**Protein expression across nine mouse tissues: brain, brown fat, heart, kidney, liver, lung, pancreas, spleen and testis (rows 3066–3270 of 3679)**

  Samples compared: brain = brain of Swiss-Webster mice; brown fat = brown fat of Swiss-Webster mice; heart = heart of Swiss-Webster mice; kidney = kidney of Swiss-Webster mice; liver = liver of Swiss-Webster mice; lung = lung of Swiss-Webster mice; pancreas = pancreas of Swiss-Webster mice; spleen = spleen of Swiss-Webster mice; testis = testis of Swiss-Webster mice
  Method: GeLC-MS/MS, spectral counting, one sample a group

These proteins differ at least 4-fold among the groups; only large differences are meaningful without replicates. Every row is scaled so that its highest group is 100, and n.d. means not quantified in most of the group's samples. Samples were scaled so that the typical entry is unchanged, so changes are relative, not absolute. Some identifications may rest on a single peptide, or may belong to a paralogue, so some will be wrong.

Gene,Description,brain,brown fat,heart,kidney,liver,lung,pancreas,spleen,testis
4933407N01Rik,XTP3-transactivated gene B protein homolog,n.d.,11,8,n.d.,21,12,67,16,100
Ufd1l,Putative uncharacterized protein,66,21,34,31,48,52,10,53,100
Man2a2,Alpha-mannosidase 2x,33,42,8,n.d.,n.d.,52,n.d.,32,100
Dnajb1,DnaJ homolog subfamily B member 1,33,11,n.d.,12,n.d.,12,n.d.,69,100
Cbwd1,COBW domain-containing protein 1,7,n.d.,8,6,n.d.,n.d.,n.d.,5,100
Gtf2e1,General transcription factor IIE subunit 1,n.d.,n.d.,n.d.,n.d.,n.d.,n.d.,n.d.,5,100
Tom1,Target of Myb1 membrane trafficking protein,73,21,93,43,28,82,48,48,100
Vps4b,Vacuolar protein sorting-associated protein 4B,13,42,8,37,21,52,48,96,100
Armc8,Armadillo repeat-containing protein 8,20,n.d.,25,12,7,n.d.,n.d.,27,100
Gnpda2,Glucosamine-6-phosphate deaminase 2,100,11,51,37,n.d.,41,10,43,35
Pdzd8,PDZ domain-containing protein 8,100,n.d.,n.d.,n.d.,n.d.,47,29,32,24
Mtap1s,Microtubule-associated protein 1S,100,n.d.,43,18,7,58,48,64,53
Gdap1l1,Ganglioside-induced differentiation-associated protein 1-like 1,100,n.d.,n.d.,n.d.,n.d.,n.d.,10,n.d.,n.d.
Smcr8,Guanine nucleotide exchange protein SMCR8,100,21,9,n.d.,n.d.,n.d.,29,n.d.,6
Arl8b,ADP-ribosylation factor-like protein 8B,100,11,60,31,21,18,10,53,41
Cacng8,Voltage-dependent calcium channel gamma-8 subunit,100,n.d.,n.d.,n.d.,n.d.,n.d.,n.d.,5,n.d.
Camk1,Calcium/calmodulin-dependent protein kinase type 1,100,11,51,18,n.d.,58,58,37,18
Elmo2,Engulfment and cell motility protein 2,100,21,9,43,7,70,n.d.,85,18
Pikfyve,1-phosphatidylinositol 3-phosphate 5-kinase,100,11,n.d.,n.d.,7,6,19,21,24
Gabarapl2,Gamma-aminobutyric acid receptor-associated protein-like 2,100,n.d.,9,24,n.d.,6,n.d.,5,47
Prune,Protein prune homolog,100,11,43,12,n.d.,n.d.,n.d.,11,35
Them4,Acyl-coenzyme A thioesterase THEM4,100,21,60,49,48,n.d.,n.d.,n.d.,53
Lcmt1,leucine carboxyl methyltransferase 1,100,n.d.,51,18,21,41,n.d.,43,47
Exog,"Nuclease EXOG, mitochondrial",100,n.d.,n.d.,n.d.,n.d.,6,n.d.,37,12
Atrn,Attractin,100,n.d.,n.d.,n.d.,n.d.,n.d.,n.d.,n.d.,6
Rab4a,Ras-related protein Rab-4A,100,21,9,37,42,12,19,16,53
A930041I02Rik,Protein SCAI,100,n.d.,n.d.,n.d.,7,n.d.,n.d.,n.d.,n.d.
Exoc1,Exocyst complex component 1,100,n.d.,n.d.,31,21,53,n.d.,11,65
Bcas3,BCAS3 microtubule associated cell migration factor,100,11,n.d.,n.d.,21,23,10,11,83
Cuta,Protein CutA,100,74,34,55,48,29,39,21,30
Psmd9,26S proteasome non-ATPase regulatory subunit 9,100,11,94,61,69,35,29,59,65
Il6st,Interleukin-6 receptor subunit beta,13,11,34,6,28,100,39,21,12
Rbm12,RNA-binding protein 12,20,21,51,6,28,100,29,70,59
Cttnbp2nl,CTTNBP2 N-terminal-like protein,7,n.d.,26,n.d.,n.d.,100,n.d.,n.d.,n.d.
Casp6,Caspase-6,13,21,17,43,42,100,29,64,65
Kank4,KN motif and ankyrin repeat domain-containing protein 4,40,n.d.,9,n.d.,n.d.,100,n.d.,n.d.,n.d.
Arhgef18,Rho guanine nucleotide exchange factor 18,13,n.d.,n.d.,6,n.d.,100,39,5,6
Gbp2,Guanylate-binding protein 2,7,53,26,31,35,100,10,80,6
2810055F11Rik,Probable proline racemase,n.d.,98,26,100,21,42,10,11,n.d.
Slc7a7,Y+L amino acid transporter 1,n.d.,n.d.,n.d.,100,n.d.,n.d.,n.d.,11,n.d.
Wdfy1,WD repeat and FYVE domain-containing protein 1,54,11,26,100,7,24,n.d.,22,18
Pnpla6,Patatin-like phospholipase domain-containing protein 6,27,22,n.d.,100,n.d.,30,n.d.,11,36
Fbp2,"Fructose-1,6-bisphosphatase isozyme 2",n.d.,87,61,100,n.d.,24,n.d.,n.d.,n.d.
Dpp7,Dipeptidyl peptidase 2,20,11,n.d.,100,35,18,59,27,n.d.
Manba,Beta-mannosidase,7,11,9,100,42,24,10,n.d.,n.d.
Mrps10,Small ribosomal subunit protein uS10m,34,43,61,100,85,12,10,33,36
Dera,Deoxyribose-phosphate aldolase,n.d.,n.d.,17,100,78,48,20,98,60
Ccdc93,Coiled-coil domain-containing protein 93,68,43,9,100,21,66,10,60,18
Retsat,"All-trans-retinol 13,14-reductase",n.d.,77,n.d.,44,100,n.d.,n.d.,n.d.,12
EG622147,Envelope polyprotein,n.d.,n.d.,n.d.,n.d.,100,n.d.,10,55,n.d.
Bche,Cholinesterase,n.d.,33,18,n.d.,100,12,n.d.,n.d.,n.d.
C8g,Complement component C8 gamma chain,7,55,61,19,100,54,20,11,49
Elovl2,Very long chain fatty acid elongase 2,n.d.,n.d.,n.d.,6,100,n.d.,n.d.,n.d.,24
6530401N04Rik,Probable D-tyrosyl-tRNA(Tyr) deacylase 2,41,55,18,38,100,6,40,38,67
Dusp23,Dual specificity protein phosphatase 23,27,22,26,25,100,24,20,n.d.,n.d.
IPI00329998,11 kDa protein,34,44,53,88,100,18,50,55,61
Bola1,BolA-like protein 1,48,55,62,70,50,24,100,44,49
Serpinb9c,44 kDa protein,7,11,9,6,n.d.,18,100,22,6
Fam120c,Constitutive coactivator of PPAR-gamma-like protein 2,42,33,44,13,22,24,100,11,n.d.
Eif2ak4,eIF-2-alpha kinase GCN2,7,n.d.,n.d.,n.d.,n.d.,6,100,6,55
Edem3,ER degradation-enhancing alpha-mannosidase-like protein 3,n.d.,22,9,n.d.,22,18,100,11,12
Rpl29,Large ribosomal subunit protein eL29,28,22,26,32,14,24,100,33,n.d.
Vps36,Vacuolar protein-sorting-associated protein 36,21,n.d.,26,76,14,49,100,44,6
Sec61a2,Protein transport protein Sec61 subunit alpha isoform 2,7,n.d.,n.d.,n.d.,22,n.d.,100,6,6
Gm10063,hypothetical protein,14,11,18,13,29,12,100,22,25
Pcnp,PEST proteolytic signal-containing nuclear protein,69,n.d.,44,6,36,42,100,33,49
Hspa13,Heat shock 70 kDa protein 13,14,n.d.,n.d.,n.d.,n.d.,12,100,22,n.d.
Nat10,RNA cytidine acetyltransferase,n.d.,n.d.,n.d.,n.d.,14,n.d.,100,11,6
Ssr3,Translocon-associated protein subunit gamma,7,22,18,25,29,6,100,17,31
Golt1b,Vesicle transport protein GOT1B,21,11,n.d.,n.d.,n.d.,6,100,11,55
Gm8730,similar to Acidic ribosomal phosphoprotein P0,28,22,35,19,36,36,100,28,18
Engase,Cytosolic endo-beta-N-acetylglucosaminidase,n.d.,33,n.d.,25,n.d.,12,100,88,18
Psph,Phosphoserine phosphatase,69,66,18,51,50,24,100,33,43
Gm6563,Nuclear protein Hcc-1,97,11,53,13,36,49,80,100,80
Tor1aip1,Torsin-1A-interacting protein 1,7,22,n.d.,13,n.d.,24,n.d.,100,49
Spn,Leukosialin,n.d.,n.d.,n.d.,6,n.d.,24,n.d.,100,n.d.
Ncf4,Neutrophil cytosol factor 4,n.d.,n.d.,n.d.,n.d.,n.d.,6,n.d.,100,n.d.
Dennd4b,DENN domain-containing protein 4B,35,n.d.,9,n.d.,n.d.,n.d.,n.d.,100,6
Lmna,Prelamin-A/C,n.d.,55,27,n.d.,7,37,n.d.,100,n.d.
Med12,Mediator of RNA polymerase II transcription subunit 12,n.d.,n.d.,n.d.,13,n.d.,18,10,100,6
Sipa1,Signal-induced proliferation-associated protein 1,n.d.,11,9,n.d.,n.d.,43,n.d.,100,n.d.
Asf1a,Histone chaperone ASF1A,28,11,9,13,22,18,10,100,62
Ctss,Cathepsin S,14,n.d.,n.d.,19,36,73,n.d.,100,12
Gbp1,Guanylate-binding protein 1,7,44,18,n.d.,14,79,n.d.,100,6
Ercc6l,DNA excision repair protein ERCC-6-like,14,n.d.,n.d.,n.d.,n.d.,n.d.,n.d.,100,25
1110007A13Rik,UPF0557 protein C10orf119 homolog,n.d.,n.d.,n.d.,13,n.d.,12,n.d.,100,55
Uros,Uroporphyrinogen-III synthase,70,22,62,19,65,24,n.d.,100,49
Rassf2,Ras association domain-containing protein 2,n.d.,n.d.,n.d.,n.d.,n.d.,6,n.d.,100,12
Rfc2,Replication factor C subunit 2,7,11,n.d.,13,22,12,20,100,18
Ighg1,"Ig gamma-1 chain C region, membrane-bound form",n.d.,100,71,26,29,67,n.d.,17,56
Mrps18b,Small ribosomal subunit protein mS40,21,100,53,32,29,6,n.d.,39,31
1700034H14Rik,"TIM21-like protein, mitochondrial",n.d.,100,80,32,43,6,20,17,12
Mrpl9,Large ribosomal subunit protein bL9m,21,100,53,26,72,6,n.d.,28,6
ND4L,NADH dehydrogenase subunit 4L,n.d.,100,62,32,14,n.d.,n.d.,n.d.,6
Hectd3,E3 ubiquitin-protein ligase HECTD3,63,100,n.d.,64,51,73,40,56,25
Mrpl21,Large ribosomal subunit protein bL21m,63,100,36,51,94,6,n.d.,50,56
Slc36a2,Proton-coupled amino acid transporter 2,n.d.,100,n.d.,n.d.,n.d.,6,n.d.,n.d.,n.d.
Mrps27,Small ribosomal subunit protein mS27,21,100,80,64,43,n.d.,30,22,62
Efr3a,Protein EFR3 homolog A,14,100,71,58,14,24,10,56,19
Mrps5,Small ribosomal subunit protein uS5m,14,100,62,51,58,n.d.,n.d.,22,19
Nudt13,"NAD(P)H pyrophosphatase NUDT13, mitochondrial",7,100,18,6,n.d.,n.d.,10,n.d.,n.d.
4933403F05Rik,Uncharacterized protein C18orf19 homolog,42,100,71,51,58,n.d.,10,11,n.d.
9430016H08Rik,"Uncharacterized protein C2orf47 homolog, mitochondrial",35,100,71,70,87,24,30,17,31
Prkaa1,5'-AMP-activated protein kinase catalytic subunit alpha-1,7,100,36,n.d.,n.d.,49,20,95,37
Arl2,ADP-ribosylation factor-like protein 2,63,100,27,51,14,37,81,50,62
Fam73b,Protein FAM73B,35,100,9,13,7,6,n.d.,6,6
IPI00654263,Putative uncharacterized protein,92,11,18,58,15,37,10,23,100
Hn1,Hematological and neurological expressed 1 protein,42,n.d.,9,n.d.,n.d.,12,n.d.,51,100
Aga,N(4)-(beta-N-acetylglucosaminyl)-L-asparaginase,35,23,27,65,59,25,51,34,100
Glmn,Glomulin,7,n.d.,n.d.,n.d.,n.d.,n.d.,n.d.,6,100
Rab4b,Ras-related protein Rab-4B,92,11,9,26,15,56,10,68,100
Rictor,Rapamycin-insensitive companion of mTOR,42,n.d.,n.d.,6,n.d.,50,51,n.d.,100
Setd1a,Histone-lysine N-methyltransferase SETD1A,28,n.d.,n.d.,n.d.,n.d.,6,10,51,100
Ubxn4,UBX domain-containing protein 4,35,11,36,39,66,37,92,17,100
Rpa3,Replication protein A 14 kDa subunit,42,23,18,45,15,6,31,34,100
Cog4,Conserved oligomeric Golgi complex subunit 4,7,11,n.d.,19,29,6,71,28,100
Mapk9,Mitogen-activated protein kinase 9,71,23,18,19,7,50,20,79,100
Ttc27,Tetratricopeptide repeat protein 27,n.d.,11,n.d.,13,15,n.d.,31,17,100
Lnp,Protein lunapark,92,11,54,6,7,12,31,28,100
Fbxw9,F-box and WD-40 domain protein 9,n.d.,n.d.,n.d.,13,n.d.,n.d.,10,n.d.,100
LOC100039215,Translin-associated protein X,71,n.d.,18,26,44,68,10,79,100
Ift88,Intraflagellar transport protein 88 homolog,n.d.,n.d.,n.d.,n.d.,n.d.,n.d.,n.d.,11,100
Nup153,Nuclear pore complex protein Nup153,7,n.d.,18,6,n.d.,19,20,39,100
Lrrc40,Leucine-rich repeat-containing protein 40,7,n.d.,18,13,15,n.d.,10,73,100
Agtrap,Type-1 angiotensin II receptor-associated protein,14,n.d.,18,91,7,37,20,11,100
Dnaja4,DnaJ homolog subfamily A member 4,28,11,90,6,7,31,n.d.,28,100
AI848100,membrane protein CH1,7,n.d.,9,6,n.d.,n.d.,n.d.,n.d.,100
Gba2,Non-lysosomal glucosylceramidase,71,n.d.,9,n.d.,n.d.,n.d.,n.d.,51,100
Ythdc2,3'-5' RNA helicase YTHDC2,7,n.d.,n.d.,n.d.,7,n.d.,31,23,100
Thumpd3,tRNA (guanine(6)-N(2))-methyltransferase THUMP3,7,n.d.,n.d.,n.d.,n.d.,6,n.d.,51,100
Mtmr6,"Phosphatidylinositol-3,5-bisphosphate 3-phosphatase MTMR6",28,n.d.,n.d.,n.d.,n.d.,31,n.d.,11,100
Ccdc58,Coiled-coil domain-containing protein 58,43,57,100,65,89,6,10,6,50
1110020P15Rik,Cytochrome b-c1 complex subunit 9,21,91,100,52,44,19,21,11,44
Tmx1,Thioredoxin-related transmembrane protein 1,50,11,100,20,37,37,93,57,88
2310028O11Rik,UPF0327 protein C1orf151 homolog,n.d.,11,100,39,n.d.,n.d.,n.d.,n.d.,6
Atpaf1,ATP synthase mitochondrial F1 complex assembly factor 1,50,68,100,26,22,n.d.,21,6,13
Acyp2,Acylphosphatase-2,64,45,100,26,22,19,n.d.,28,38
Mrps15,Small ribosomal subunit protein uS15m,14,68,100,39,37,6,10,6,6
Taok1,Serine/threonine-protein kinase TAO1,29,n.d.,100,n.d.,30,75,10,11,n.d.
Tmx3,Protein disulfide-isomerase TMX3,64,45,100,26,7,100,n.d.,91,44
March5,E3 ubiquitin-protein ligase MARCH5,43,68,100,72,96,31,21,40,82
Nudt8,Mitochondrial coenzyme A diphosphatase NUDT8,7,91,100,72,30,n.d.,21,11,n.d.
Tmem11,"Transmembrane protein 11, mitochondrial",29,80,100,72,74,25,21,40,38
Pptc7,Protein phosphatase PTC7 homolog,50,11,100,33,n.d.,6,n.d.,23,19
Bola3,BolA-like protein 3,7,68,100,33,37,n.d.,n.d.,6,19
Glrx5,"Glutaredoxin-related protein 5, mitochondrial",50,45,100,65,15,6,10,11,38
S100a8,Protein S100-A8,14,n.d.,18,20,52,100,n.d.,85,6
Cyp2s1,Cytochrome P450 2S1,n.d.,n.d.,n.d.,13,n.d.,100,n.d.,n.d.,n.d.
Ptpn12,Tyrosine-protein phosphatase non-receptor type 12,7,n.d.,18,n.d.,n.d.,100,10,17,13
Agfg1,Arf-GAP domain and FG repeat-containing protein 1,57,11,27,20,n.d.,100,n.d.,74,95
Pdlim2,PDZ and LIM domain protein 2,7,n.d.,n.d.,13,n.d.,100,n.d.,23,n.d.
Clec14a,C-type lectin domain family 14 member A,n.d.,n.d.,9,n.d.,n.d.,100,n.d.,n.d.,n.d.
IPI00875321,84 kDa protein,n.d.,23,9,n.d.,n.d.,100,n.d.,11,19
Rcn3,Reticulocalbin-3,n.d.,68,45,13,15,100,52,80,69
Col6a2,Collagen alpha-2(VI) chain,n.d.,34,73,n.d.,n.d.,100,21,n.d.,n.d.
Dcun1d1,DCN1-like protein 1,100,23,55,59,45,25,31,57,25
Gga3,ADP-ribosylation factor-binding protein GGA3,100,n.d.,9,n.d.,n.d.,13,n.d.,6,6
Vbp1,Prefoldin subunit 3,100,23,55,66,67,75,41,40,44
Prrt2,Proline-rich transmembrane protein 2,100,n.d.,n.d.,n.d.,7,n.d.,n.d.,n.d.,n.d.
Hdgfrp3,Hepatoma-derived growth factor-related protein 3,100,n.d.,9,7,n.d.,25,n.d.,n.d.,32
Syngr3,Synaptogyrin-3,100,n.d.,9,n.d.,n.d.,n.d.,n.d.,n.d.,n.d.
Map4k4,Mitogen-activated protein kinase kinase kinase kinase 4,100,34,82,n.d.,n.d.,25,10,23,70
Hnmt,Histamine N-methyltransferase,100,23,36,33,7,44,31,n.d.,n.d.
Atg2a,Autophagy-related protein 2 homolog A,100,n.d.,9,20,52,56,62,46,70
Atp6v1f,V-type proton ATPase subunit F,100,n.d.,n.d.,59,7,n.d.,10,n.d.,38
Tiam2,Rho guanine nucleotide exchange factor TIAM2,100,n.d.,9,n.d.,n.d.,n.d.,n.d.,n.d.,n.d.
Stub1,E3 ubiquitin-protein ligase CHIP,100,n.d.,27,20,n.d.,25,10,40,44
Rab9,Ras-related protein Rab-9A,100,80,18,46,89,88,n.d.,46,25
Map3k5,Mitogen-activated protein kinase kinase kinase 5,100,23,55,39,n.d.,38,31,34,n.d.
Itm2b,Integral membrane protein 2B,100,11,18,52,37,75,n.d.,23,25
Mblac2,Acyl-coenzyme A thioesterase MBLAC2,100,n.d.,18,n.d.,n.d.,n.d.,n.d.,n.d.,6
Ap3m2,AP-3 complex subunit mu-2,100,n.d.,n.d.,n.d.,n.d.,n.d.,n.d.,17,6
Camk2g,Calcium/calmodulin-dependent protein kinase type II subunit gamma,100,n.d.,36,33,n.d.,6,n.d.,11,n.d.
Aatk,Serine/threonine-protein kinase LMTK1,100,n.d.,n.d.,7,n.d.,n.d.,n.d.,6,n.d.
Tmem163,Transmembrane protein 163,100,n.d.,9,n.d.,n.d.,13,n.d.,n.d.,n.d.
Tarsl2,"Probable threonyl-tRNA synthetase 2, cytoplasmic",100,91,82,20,30,13,93,74,13
Cml4,Probable N-acetyltransferase CML4,n.d.,n.d.,n.d.,100,45,n.d.,10,n.d.,n.d.
Snx4,Sorting nexin-4,73,12,9,100,23,38,n.d.,41,13
Pafah2,"Platelet-activating factor acetylhydrolase 2, cytoplasmic",n.d.,n.d.,n.d.,100,98,6,n.d.,6,26
Ppcs,Phosphopantothenate--cysteine ligase,15,12,28,100,98,13,21,17,58
Lamp2,Lysosome-associated membrane glycoprotein 2,22,58,46,100,45,76,63,52,51
Ush1c,Harmonin,n.d.,n.d.,n.d.,100,23,n.d.,n.d.,n.d.,6
Man2b1,Lysosomal alpha-mannosidase,n.d.,n.d.,n.d.,100,45,13,10,58,19
Gga1,ADP-ribosylation factor-binding protein GGA1,96,47,38,41,31,90,21,100,39
Hexb,Beta-hexosaminidase subunit beta,74,n.d.,n.d.,74,15,6,n.d.,100,20
Gbp3,Guanylate-binding protein 3,n.d.,59,47,20,23,52,11,100,n.d.
Psmb10,Proteasome subunit beta type-10,n.d.,23,38,20,61,77,n.d.,100,13
Lpxn,Leupaxin,7,n.d.,n.d.,7,n.d.,6,n.d.,100,7
Rbmx,"RNA-binding motif protein, X chromosome",7,n.d.,n.d.,20,n.d.,6,64,100,13
Wapal,Wings apart-like protein homolog,15,n.d.,n.d.,14,n.d.,19,21,100,85
Cdk2,Cyclin-dependent kinase 2,n.d.,n.d.,9,n.d.,n.d.,6,n.d.,100,78
Tubg2,Tubulin gamma-2 chain,22,n.d.,n.d.,n.d.,8,6,11,100,20
Fanci,Fanconi anemia group I protein homolog,n.d.,n.d.,9,n.d.,n.d.,6,n.d.,100,85
Nudcd3,NudC domain-containing protein 3,81,23,19,14,n.d.,39,n.d.,100,91
Stag2,Cohesin subunit SA-2,n.d.,n.d.,n.d.,14,23,45,32,100,7
Ngp,Neutrophilic granule protein,n.d.,n.d.,n.d.,n.d.,8,77,n.d.,100,n.d.
Snrpa1,U2 small nuclear ribonucleoprotein A',22,12,47,34,46,26,43,100,78
Ppat,Amidophosphoribosyltransferase,15,12,9,n.d.,15,13,32,100,72
Prim2,DNA primase large subunit,n.d.,n.d.,n.d.,n.d.,n.d.,n.d.,n.d.,100,13
Elavl1,ELAV-like protein 1,n.d.,23,38,54,54,65,74,100,33
Tyms,Thymidylate synthase,n.d.,n.d.,n.d.,14,8,n.d.,n.d.,100,n.d.
Ctdp1,RNA polymerase II subunit A C-terminal domain phosphatase,22,23,28,n.d.,8,84,53,100,72
Ciao1,Probable cytosolic iron-sulfur protein assembly protein CIAO1,15,47,19,14,31,32,11,100,65
Mta2,Metastasis-associated protein MTA2,29,35,n.d.,20,n.d.,39,43,100,59
1300018J18Rik,Selenoprotein O,30,35,47,82,100,6,11,30,13